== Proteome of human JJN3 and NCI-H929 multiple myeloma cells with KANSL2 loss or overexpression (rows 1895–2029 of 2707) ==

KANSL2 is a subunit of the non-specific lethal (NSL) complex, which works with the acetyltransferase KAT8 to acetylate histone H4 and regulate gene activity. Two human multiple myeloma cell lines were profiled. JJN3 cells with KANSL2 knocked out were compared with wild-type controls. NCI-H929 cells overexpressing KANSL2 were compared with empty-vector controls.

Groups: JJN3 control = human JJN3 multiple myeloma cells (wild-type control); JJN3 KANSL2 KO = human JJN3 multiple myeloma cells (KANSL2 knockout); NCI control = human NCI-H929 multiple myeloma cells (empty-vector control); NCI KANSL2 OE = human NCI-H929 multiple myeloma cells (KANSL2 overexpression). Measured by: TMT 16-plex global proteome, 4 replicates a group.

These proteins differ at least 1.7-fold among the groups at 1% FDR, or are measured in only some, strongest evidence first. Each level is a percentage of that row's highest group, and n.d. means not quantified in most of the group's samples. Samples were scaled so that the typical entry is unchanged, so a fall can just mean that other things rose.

MRPS26 Small ribosomal subunit protein mS26 [Q9BYN8]	JJN3 control = 100, JJN3 KANSL2 KO = 100, NCI control = 51, NCI KANSL2 OE = 53
PLEKHG4 Puratrophin-1 [Q58EX7]	JJN3 control = 100, JJN3 KANSL2 KO = 92, NCI control = 53, NCI KANSL2 OE = 53
MMGT1 ER membrane protein complex subunit 5 [Q8N4V1]	JJN3 control = 59, JJN3 KANSL2 KO = 53, NCI control = 89, NCI KANSL2 OE = 100
ERO1A ERO1-like protein alpha [Q96HE7]	JJN3 control = 89, JJN3 KANSL2 KO = 100, NCI control = 63, NCI KANSL2 OE = 52
PWWP2B PWWP domain-containing protein 2B [Q6NUJ5]	JJN3 control = 52, JJN3 KANSL2 KO = 52, NCI control = 85, NCI KANSL2 OE = 100
OGA Protein O-GlcNAcase [O60502]	JJN3 control = 55, JJN3 KANSL2 KO = 62, NCI control = 100, NCI KANSL2 OE = 93
SLC25A19 Mitochondrial thiamine pyrophosphate carrier [Q9HC21]	JJN3 control = 97, JJN3 KANSL2 KO = 100, NCI control = 54, NCI KANSL2 OE = 54
TCP1 T-complex protein 1 subunit alpha [P17987]	JJN3 control = 86, JJN3 KANSL2 KO = 100, NCI control = 53, NCI KANSL2 OE = 55
SPCS3 Signal peptidase complex subunit 3 [P61009]	JJN3 control = 50, JJN3 KANSL2 KO = 55, NCI control = 100, NCI KANSL2 OE = 98
HEBP2 Heme-binding protein 2 [Q9Y5Z4]	JJN3 control = 46, JJN3 KANSL2 KO = 47, NCI control = 95, NCI KANSL2 OE = 100
LGALSL Galectin-related protein [Q3ZCW2]	JJN3 control = 75, JJN3 KANSL2 KO = 49, NCI control = 95, NCI KANSL2 OE = 100
GFI1 Zinc finger protein Gfi-1 [Q99684]	JJN3 control = 70, JJN3 KANSL2 KO = 100, NCI control = 27, NCI KANSL2 OE = 27
CYTH1 Cytohesin-1 [Q15438]	JJN3 control = 99, JJN3 KANSL2 KO = 100, NCI control = 57, NCI KANSL2 OE = 56
KRI1 Protein KRI1 homolog [Q8N9T8]	JJN3 control = 53, JJN3 KANSL2 KO = 63, NCI control = 100, NCI KANSL2 OE = 96
NANS N-acetylneuraminate-9-phosphate synthase [Q9NR45]	JJN3 control = 51, JJN3 KANSL2 KO = 53, NCI control = 100, NCI KANSL2 OE = 100
UQCC6 Ubiquinol-cytochrome c reductase complex assembly factor 6 [Q69YU5]	JJN3 control = 49, JJN3 KANSL2 KO = 46, NCI control = 91, NCI KANSL2 OE = 100
NCKIPSD NCK-interacting protein with SH3 domain [Q9NZQ3]	JJN3 control = 93, JJN3 KANSL2 KO = 100, NCI control = 55, NCI KANSL2 OE = 55
RNF14 E3 ubiquitin-protein ligase RNF14 [Q9UBS8]	JJN3 control = 60, JJN3 KANSL2 KO = 55, NCI control = 93, NCI KANSL2 OE = 100
SDF2 Stromal cell-derived factor 2 [Q99470]	JJN3 control = 100, JJN3 KANSL2 KO = 84, NCI control = 59, NCI KANSL2 OE = 49
PLA2G6 85/88 kDa calcium-independent phospholipase A2 [O60733]	JJN3 control = 57, JJN3 KANSL2 KO = 46, NCI control = 100, NCI KANSL2 OE = 93
SEC63 Translocation protein SEC63 homolog [Q9UGP8]	JJN3 control = 54, JJN3 KANSL2 KO = 54, NCI control = 96, NCI KANSL2 OE = 100
APBB2 Amyloid beta precursor protein binding family B member 2 [Q92870]	JJN3 control = 43, JJN3 KANSL2 KO = 44, NCI control = 99, NCI KANSL2 OE = 100
STAU2 Double-stranded RNA-binding protein Staufen homolog 2 [Q9NUL3]	JJN3 control = 100, JJN3 KANSL2 KO = 98, NCI control = 59, NCI KANSL2 OE = 56
MASTL Serine/threonine-protein kinase greatwall [Q96GX5]	JJN3 control = 57, JJN3 KANSL2 KO = 56, NCI control = 92, NCI KANSL2 OE = 100
FADS1 Acyl-CoA (8-3)-desaturase [O60427]	JJN3 control = 100, JJN3 KANSL2 KO = 95, NCI control = 56, NCI KANSL2 OE = 57
ABHD16A Phosphatidylserine lipase ABHD16A [O95870]	JJN3 control = 100, JJN3 KANSL2 KO = 97, NCI control = 56, NCI KANSL2 OE = 57
TIMP2 Metalloproteinase inhibitor 2 [P16035]	JJN3 control = 83, JJN3 KANSL2 KO = 100, NCI control = 49, NCI KANSL2 OE = 55
CEP68 Centrosomal protein of 68 kDa [Q76N32]	JJN3 control = 76, JJN3 KANSL2 KO = 100, NCI control = 48, NCI KANSL2 OE = 45
SUGT1 Protein SGT1 homolog [Q9Y2Z0]	JJN3 control = 92, JJN3 KANSL2 KO = 100, NCI control = 54, NCI KANSL2 OE = 57
CCDC106 Coiled-coil domain-containing protein 106 [Q9BWC9]	JJN3 control = 100, JJN3 KANSL2 KO = 90, NCI control = 51, NCI KANSL2 OE = 55
PKM Pyruvate kinase [A0A804F6T5]	JJN3 control = 95, JJN3 KANSL2 KO = 100, NCI control = 51, NCI KANSL2 OE = 48
SEC11C Signal peptidase complex catalytic subunit SEC11C [Q9BY50]	JJN3 control = 49, JJN3 KANSL2 KO = 54, NCI control = 100, NCI KANSL2 OE = 92
SLITRK5 SLIT and NTRK-like protein 5 [O94991]	JJN3 control = 100, JJN3 KANSL2 KO = 91, NCI control = 54, NCI KANSL2 OE = 49
MEGF8 Multiple epidermal growth factor-like domains protein 8 [Q7Z7M0]	JJN3 control = 70, JJN3 KANSL2 KO = 48, NCI control = 100, NCI KANSL2 OE = 98
TRAPPC14 Trafficking protein particle complex subunit 14 [Q8WVR3]	JJN3 control = 58, JJN3 KANSL2 KO = 49, NCI control = 97, NCI KANSL2 OE = 100
RPP14 Ribonuclease P protein subunit p14 [O95059]	JJN3 control = 52, JJN3 KANSL2 KO = 54, NCI control = 91, NCI KANSL2 OE = 100
GK/GK3 Glycerol kinase [P32189]	JJN3 control = 100, JJN3 KANSL2 KO = 98, NCI control = 54, NCI KANSL2 OE = 54
ANXA2/ANXA2P2 Annexin A2 [P07355]	JJN3 control = 76, JJN3 KANSL2 KO = 100, NCI control = 55, NCI KANSL2 OE = 50
PRMT9 Protein arginine N-methyltransferase 9 [Q6P2P2]	JJN3 control = 100, JJN3 KANSL2 KO = 95, NCI control = 60, NCI KANSL2 OE = 55
PLEKHF2 Pleckstrin homology domain-containing family F member 2 [Q9H8W4]	JJN3 control = 95, JJN3 KANSL2 KO = 100, NCI control = 57, NCI KANSL2 OE = 51
RAB3B Ras-related protein Rab-3B [P20337]	JJN3 control = 49, JJN3 KANSL2 KO = 47, NCI control = 85, NCI KANSL2 OE = 100
RBMS1 RNA-binding motif, single-stranded-interacting protein 1 [P29558]	JJN3 control = 54, JJN3 KANSL2 KO = 54, NCI control = 97, NCI KANSL2 OE = 100
ASMTL Probable bifunctional dTTP/UTP pyrophosphatase/methyltransferase protein [O95671]	JJN3 control = 84, JJN3 KANSL2 KO = 100, NCI control = 53, NCI KANSL2 OE = 51
GARS1 Glycine--tRNA ligase [P41250]	JJN3 control = 51, JJN3 KANSL2 KO = 54, NCI control = 100, NCI KANSL2 OE = 91
CASTOR2 Cytosolic arginine sensor for mTORC1 subunit 2 [A6NHX0]	JJN3 control = 49, JJN3 KANSL2 KO = 62, NCI control = 90, NCI KANSL2 OE = 100
TICAM2/TMED7 TIR domain-containing adapter molecule 2 [Q86XR7]	JJN3 control = 46, JJN3 KANSL2 KO = 47, NCI control = 95, NCI KANSL2 OE = 100
REPS2 RalBP1-associated Eps domain-containing protein 2 [Q8NFH8]	JJN3 control = 47, JJN3 KANSL2 KO = 50, NCI control = 100, NCI KANSL2 OE = 100
ITM2C Integral membrane protein 2C [Q9NQX7]	JJN3 control = 51, JJN3 KANSL2 KO = 100, NCI control = 55, NCI KANSL2 OE = 56
TBCD Tubulin-specific chaperone D [Q9BTW9]	JJN3 control = 100, JJN3 KANSL2 KO = 85, NCI control = 54, NCI KANSL2 OE = 52
LSM1 U6 snRNA-associated Sm-like protein LSm1 [O15116]	JJN3 control = 81, JJN3 KANSL2 KO = 100, NCI control = 42, NCI KANSL2 OE = 41
CCDC50 Coiled-coil domain-containing protein 50 [Q8IVM0]	JJN3 control = 100, JJN3 KANSL2 KO = 98, NCI control = 51, NCI KANSL2 OE = 51
RNF169 E3 ubiquitin-protein ligase RNF169 [Q8NCN4]	JJN3 control = 96, JJN3 KANSL2 KO = 100, NCI control = 53, NCI KANSL2 OE = 55
H6PD GDH/6PGL endoplasmic bifunctional protein [O95479]	JJN3 control = 55, JJN3 KANSL2 KO = 54, NCI control = 100, NCI KANSL2 OE = 84
DNAJC8 DnaJ homolog subfamily C member 8 [O75937]	JJN3 control = 97, JJN3 KANSL2 KO = 100, NCI control = 58, NCI KANSL2 OE = 56
ZDBF2 DBF4-type zinc finger-containing protein 2 [Q9HCK1]	JJN3 control = 53, JJN3 KANSL2 KO = 51, NCI control = 100, NCI KANSL2 OE = 97
PGLS 6-phosphogluconolactonase [O95336]	JJN3 control = 100, JJN3 KANSL2 KO = 98, NCI control = 59, NCI KANSL2 OE = 56
DOP1B Protein DOP1B [Q9Y3R5]	JJN3 control = 49, JJN3 KANSL2 KO = 58, NCI control = 97, NCI KANSL2 OE = 100
NHLRC3 NHL repeat-containing protein 3 [Q5JS37]	JJN3 control = 53, JJN3 KANSL2 KO = 44, NCI control = 100, NCI KANSL2 OE = 92
HS3ST3B1/HS3ST3A1 Heparan sulfate glucosamine 3-O-sulfotransferase 3B1 [Q9Y662]	JJN3 control = 56, JJN3 KANSL2 KO = 43, NCI control = 100, NCI KANSL2 OE = 100
TNS3 Tensin-3 [Q68CZ2]	JJN3 control = 87, JJN3 KANSL2 KO = 100, NCI control = 63, NCI KANSL2 OE = 53
ADIPOR2 Adiponectin receptor protein 2 [Q86V24]	JJN3 control = 45, JJN3 KANSL2 KO = 48, NCI control = 68, NCI KANSL2 OE = 100
PGM2L1 Glucose 1,6-bisphosphate synthase [Q6PCE3]	JJN3 control = 58, JJN3 KANSL2 KO = 54, NCI control = 99, NCI KANSL2 OE = 100
WWP2 NEDD4-like E3 ubiquitin-protein ligase WWP2 [O00308]	JJN3 control = 100, JJN3 KANSL2 KO = 88, NCI control = 56, NCI KANSL2 OE = 55
RABGGTA Geranylgeranyl transferase type-2 subunit alpha [Q92696]	JJN3 control = 57, JJN3 KANSL2 KO = 57, NCI control = 97, NCI KANSL2 OE = 100
C3orf33 Protein C3orf33 [Q6P1S2]	JJN3 control = 57, JJN3 KANSL2 KO = 53, NCI control = 100, NCI KANSL2 OE = 93
EPS15 Epidermal growth factor receptor substrate 15 [P42566]	JJN3 control = 100, JJN3 KANSL2 KO = 99, NCI control = 62, NCI KANSL2 OE = 56
ZNF428 Zinc finger protein 428 [Q96B54]	JJN3 control = 49, JJN3 KANSL2 KO = 51, NCI control = 85, NCI KANSL2 OE = 100
MRPS6 Small ribosomal subunit protein bS6m [P82932]	JJN3 control = 100, JJN3 KANSL2 KO = 94, NCI control = 53, NCI KANSL2 OE = 57
FLCN Folliculin [Q8NFG4]	JJN3 control = 84, JJN3 KANSL2 KO = 100, NCI control = 59, NCI KANSL2 OE = 54
KLF16 Krueppel-like factor 16 [Q9BXK1]	JJN3 control = 85, JJN3 KANSL2 KO = 100, NCI control = 52, NCI KANSL2 OE = 57
ACADVL Very long-chain specific acyl-CoA dehydrogenase, mitochondrial [P49748]	JJN3 control = 57, JJN3 KANSL2 KO = 57, NCI control = 96, NCI KANSL2 OE = 100
SPAG9 C-Jun-amino-terminal kinase-interacting protein 4 [O60271]	JJN3 control = 92, JJN3 KANSL2 KO = 100, NCI control = 56, NCI KANSL2 OE = 57
CHD7 Chromodomain-helicase-DNA-binding protein 7 [Q9P2D1]	JJN3 control = 98, JJN3 KANSL2 KO = 100, NCI control = 58, NCI KANSL2 OE = 57
TSEN34 tRNA-splicing endonuclease subunit Sen34 [Q9BSV6]	JJN3 control = 94, JJN3 KANSL2 KO = 100, NCI control = 47, NCI KANSL2 OE = 45
RPAP2 Putative RNA polymerase II subunit B1 CTD phosphatase RPAP2 [Q8IXW5]	JJN3 control = 96, JJN3 KANSL2 KO = 100, NCI control = 57, NCI KANSL2 OE = 57
NARS1 Asparagine--tRNA ligase, cytoplasmic [O43776]	JJN3 control = 57, JJN3 KANSL2 KO = 57, NCI control = 98, NCI KANSL2 OE = 100
CDKN1B Cyclin-dependent kinase inhibitor 1B [P46527]	JJN3 control = 80, JJN3 KANSL2 KO = 100, NCI control = 53, NCI KANSL2 OE = 46
BCS1L Mitochondrial chaperone BCS1 [Q9Y276]	JJN3 control = 56, JJN3 KANSL2 KO = 59, NCI control = 87, NCI KANSL2 OE = 100
CCL3/CCL3L1 C-C motif chemokine 3 [P10147]	JJN3 control = 35, JJN3 KANSL2 KO = 38, NCI control = 75, NCI KANSL2 OE = 100
ISCA1 Iron-sulfur cluster assembly 1 homolog, mitochondrial [Q9BUE6]	JJN3 control = 55, JJN3 KANSL2 KO = 64, NCI control = 87, NCI KANSL2 OE = 100
GOLM1 Golgi membrane protein 1 [Q8NBJ4]	JJN3 control = 56, JJN3 KANSL2 KO = 61, NCI control = 93, NCI KANSL2 OE = 100
PRDX2 Peroxiredoxin-2 [P32119]	JJN3 control = 52, JJN3 KANSL2 KO = 60, NCI control = 99, NCI KANSL2 OE = 100
RABL2B/RABL2A Rab-like protein 2B [Q9UNT1]	JJN3 control = 60, JJN3 KANSL2 KO = 41, NCI control = 88, NCI KANSL2 OE = 100
PRPF38B Pre-mRNA-splicing factor 38B [Q5VTL8]	JJN3 control = 86, JJN3 KANSL2 KO = 100, NCI control = 57, NCI KANSL2 OE = 56
SIRT6 NAD-dependent protein deacylase sirtuin-6 [Q8N6T7]	JJN3 control = 65, JJN3 KANSL2 KO = 55, NCI control = 93, NCI KANSL2 OE = 100
ALKBH7 Alpha-ketoglutarate-dependent dioxygenase alkB homolog 7, mitochondrial [Q9BT30]	JJN3 control = 53, JJN3 KANSL2 KO = 52, NCI control = 99, NCI KANSL2 OE = 100
DDAH1 N(G),N(G)-dimethylarginine dimethylaminohydrolase 1 [O94760]	JJN3 control = 35, JJN3 KANSL2 KO = 42, NCI control = 94, NCI KANSL2 OE = 100
POLD4 DNA polymerase delta subunit 4 [Q9HCU8]	JJN3 control = 100, JJN3 KANSL2 KO = 85, NCI control = 61, NCI KANSL2 OE = 53
HUS1 Checkpoint protein HUS1 [O60921]	JJN3 control = 56, JJN3 KANSL2 KO = 54, NCI control = 93, NCI KANSL2 OE = 100
TTC28 Tetratricopeptide repeat protein 28 [Q96AY4]	JJN3 control = 61, JJN3 KANSL2 KO = 57, NCI control = 99, NCI KANSL2 OE = 100
DSCC1 Sister chromatid cohesion protein DCC1 [Q9BVC3]	JJN3 control = 100, JJN3 KANSL2 KO = 97, NCI control = 54, NCI KANSL2 OE = 55
PARP14 Protein mono-ADP-ribosyltransferase PARP14 [Q460N5]	JJN3 control = 100, JJN3 KANSL2 KO = 95, NCI control = 57, NCI KANSL2 OE = 53
GFOD1 Glucose-fructose oxidoreductase domain-containing protein 1 [Q9NXC2]	JJN3 control = 56, JJN3 KANSL2 KO = 54, NCI control = 100, NCI KANSL2 OE = 98
TMC6 Transmembrane channel-like protein 6 [Q7Z403]	JJN3 control = 55, JJN3 KANSL2 KO = 55, NCI control = 100, NCI KANSL2 OE = 99
ZNF468/ZNF28 Zinc finger protein 468 [Q5VIY5]	JJN3 control = 100, JJN3 KANSL2 KO = 96, NCI control = 58, NCI KANSL2 OE = 54
UBE2E1 Ubiquitin-conjugating enzyme E2 E1 [P51965]	JJN3 control = 90, JJN3 KANSL2 KO = 100, NCI control = 55, NCI KANSL2 OE = 57
FUCA1 Tissue alpha-L-fucosidase [P04066]	JJN3 control = 73, JJN3 KANSL2 KO = 51, NCI control = 100, NCI KANSL2 OE = 91
INPPL1 Phosphatidylinositol 3,4,5-trisphosphate 5-phosphatase 2 [O15357]	JJN3 control = 59, JJN3 KANSL2 KO = 54, NCI control = 100, NCI KANSL2 OE = 94
KRR1 KRR1 small subunit processome component homolog [Q13601]	JJN3 control = 56, JJN3 KANSL2 KO = 57, NCI control = 99, NCI KANSL2 OE = 100
PREB Guanine nucleotide-exchange factor SEC12 [Q9HCU5]	JJN3 control = 57, JJN3 KANSL2 KO = 59, NCI control = 100, NCI KANSL2 OE = 99
PRR11 Proline-rich protein 11 [Q96HE9]	JJN3 control = 100, JJN3 KANSL2 KO = 95, NCI control = 51, NCI KANSL2 OE = 55
ZC3H12A Endoribonuclease ZC3H12A [Q5D1E8]	JJN3 control = 85, JJN3 KANSL2 KO = 100, NCI control = 55, NCI KANSL2 OE = 56
GYS1 Glycogen [starch] synthase, muscle [P13807]	JJN3 control = 54, JJN3 KANSL2 KO = 56, NCI control = 100, NCI KANSL2 OE = 100
DLG5 Disks large homolog 5 [Q8TDM6]	JJN3 control = 57, JJN3 KANSL2 KO = 52, NCI control = 100, NCI KANSL2 OE = 93
ZFP62 Zinc finger protein 62 homolog [Q8NB50]	JJN3 control = 56, JJN3 KANSL2 KO = 51, NCI control = 98, NCI KANSL2 OE = 100
SCPEP1 Retinoid-inducible serine carboxypeptidase [Q9HB40]	JJN3 control = 48, JJN3 KANSL2 KO = 75, NCI control = 89, NCI KANSL2 OE = 100
RCSD1 CapZ-interacting protein [Q6JBY9]	JJN3 control = 92, JJN3 KANSL2 KO = 100, NCI control = 60, NCI KANSL2 OE = 47
MSH3 DNA mismatch repair protein Msh3 [P20585]	JJN3 control = 62, JJN3 KANSL2 KO = 56, NCI control = 94, NCI KANSL2 OE = 100
OTUD4 OTU domain-containing protein 4 [Q01804]	JJN3 control = 56, JJN3 KANSL2 KO = 63, NCI control = 100, NCI KANSL2 OE = 97
RECK Reversion-inducing cysteine-rich protein with Kazal motifs [O95980]	JJN3 control = 42, JJN3 KANSL2 KO = 41, NCI control = 100, NCI KANSL2 OE = 97
EFR3B Protein EFR3 homolog B [Q9Y2G0]	JJN3 control = 52, JJN3 KANSL2 KO = 56, NCI control = 100, NCI KANSL2 OE = 88
ZHX2 Zinc fingers and homeoboxes protein 2 [Q9Y6X8]	JJN3 control = 87, JJN3 KANSL2 KO = 100, NCI control = 61, NCI KANSL2 OE = 56
DTNA Dystrobrevin alpha [Q9Y4J8]	JJN3 control = 47, JJN3 KANSL2 KO = 47, NCI control = 100, NCI KANSL2 OE = 87
TMEM120A Transmembrane protein 120A [Q9BXJ8]	JJN3 control = 62, JJN3 KANSL2 KO = 51, NCI control = 100, NCI KANSL2 OE = 99
ZNF581 Zinc finger protein 581 [Q9P0T4]	JJN3 control = 89, JJN3 KANSL2 KO = 100, NCI control = 50, NCI KANSL2 OE = 49
TESK2 Dual specificity testis-specific protein kinase 2 [Q96S53]	JJN3 control = 56, JJN3 KANSL2 KO = 51, NCI control = 100, NCI KANSL2 OE = 99
PMM1 Phosphomannomutase 1 [Q92871]	JJN3 control = 53, JJN3 KANSL2 KO = 52, NCI control = 90, NCI KANSL2 OE = 100
TCIRG1 V-type proton ATPase 116 kDa subunit a 3 [Q13488]	JJN3 control = 56, JJN3 KANSL2 KO = 58, NCI control = 92, NCI KANSL2 OE = 100
HYI Putative hydroxypyruvate isomerase [Q5T013]	JJN3 control = 47, JJN3 KANSL2 KO = 52, NCI control = 100, NCI KANSL2 OE = 79
UBAP2 Ubiquitin-associated protein 2 [Q5T6F2]	JJN3 control = 75, JJN3 KANSL2 KO = 100, NCI control = 55, NCI KANSL2 OE = 59
ADAMTS15 A disintegrin and metalloproteinase with thrombospondin motifs 15 [Q8TE58]	JJN3 control = 100, JJN3 KANSL2 KO = 87, NCI control = 46, NCI KANSL2 OE = 45
MRPS25 Small ribosomal subunit protein mS25 [P82663]	JJN3 control = 100, JJN3 KANSL2 KO = 92, NCI control = 53, NCI KANSL2 OE = 48
PCYT2 Ethanolamine-phosphate cytidylyltransferase [Q99447]	JJN3 control = 84, JJN3 KANSL2 KO = 100, NCI control = 56, NCI KANSL2 OE = 58
ECPAS Proteasome adapter and scaffold protein ECM29 [Q5VYK3]	JJN3 control = 57, JJN3 KANSL2 KO = 61, NCI control = 100, NCI KANSL2 OE = 100
ECE1 Endothelin-converting enzyme 1 [P42892]	JJN3 control = 52, JJN3 KANSL2 KO = 56, NCI control = 100, NCI KANSL2 OE = 96
LRRK1 Leucine-rich repeat serine/threonine-protein kinase 1 [Q38SD2]	JJN3 control = 64, JJN3 KANSL2 KO = 47, NCI control = 88, NCI KANSL2 OE = 100
NAGLU Alpha-N-acetylglucosaminidase [P54802]	JJN3 control = 100, JJN3 KANSL2 KO = 87, NCI control = 62, NCI KANSL2 OE = 55
PRR5 Proline-rich protein 5 [P85299]	JJN3 control = 51, JJN3 KANSL2 KO = 64, NCI control = 95, NCI KANSL2 OE = 100
HMGB3 High mobility group protein B3 [O15347]	JJN3 control = 50, JJN3 KANSL2 KO = 61, NCI control = 100, NCI KANSL2 OE = 96
ZNF407 Zinc finger protein 407 [Q9C0G0]	JJN3 control = 61, JJN3 KANSL2 KO = 57, NCI control = 100, NCI KANSL2 OE = 98
FEZ2 Fasciculation and elongation protein zeta-2 [Q9UHY8]	JJN3 control = 56, JJN3 KANSL2 KO = 56, NCI control = 90, NCI KANSL2 OE = 100
IFITM2 Interferon-induced transmembrane protein 2 [Q01629]	JJN3 control = 80, JJN3 KANSL2 KO = 100, NCI control = 36, NCI KANSL2 OE = 35
MLXIP MLX-interacting protein [Q9HAP2]	JJN3 control = 55, JJN3 KANSL2 KO = 66, NCI control = 93, NCI KANSL2 OE = 100
PSME3IP1 PSME3-interacting protein [Q9GZU8]	JJN3 control = 99, JJN3 KANSL2 KO = 100, NCI control = 55, NCI KANSL2 OE = 55
ALDH6A1 Methylmalonate-semialdehyde/malonate-semialdehyde dehydrogenase [acylating], mitochondrial [Q02252]	JJN3 control = 65, JJN3 KANSL2 KO = 51, NCI control = 100, NCI KANSL2 OE = 88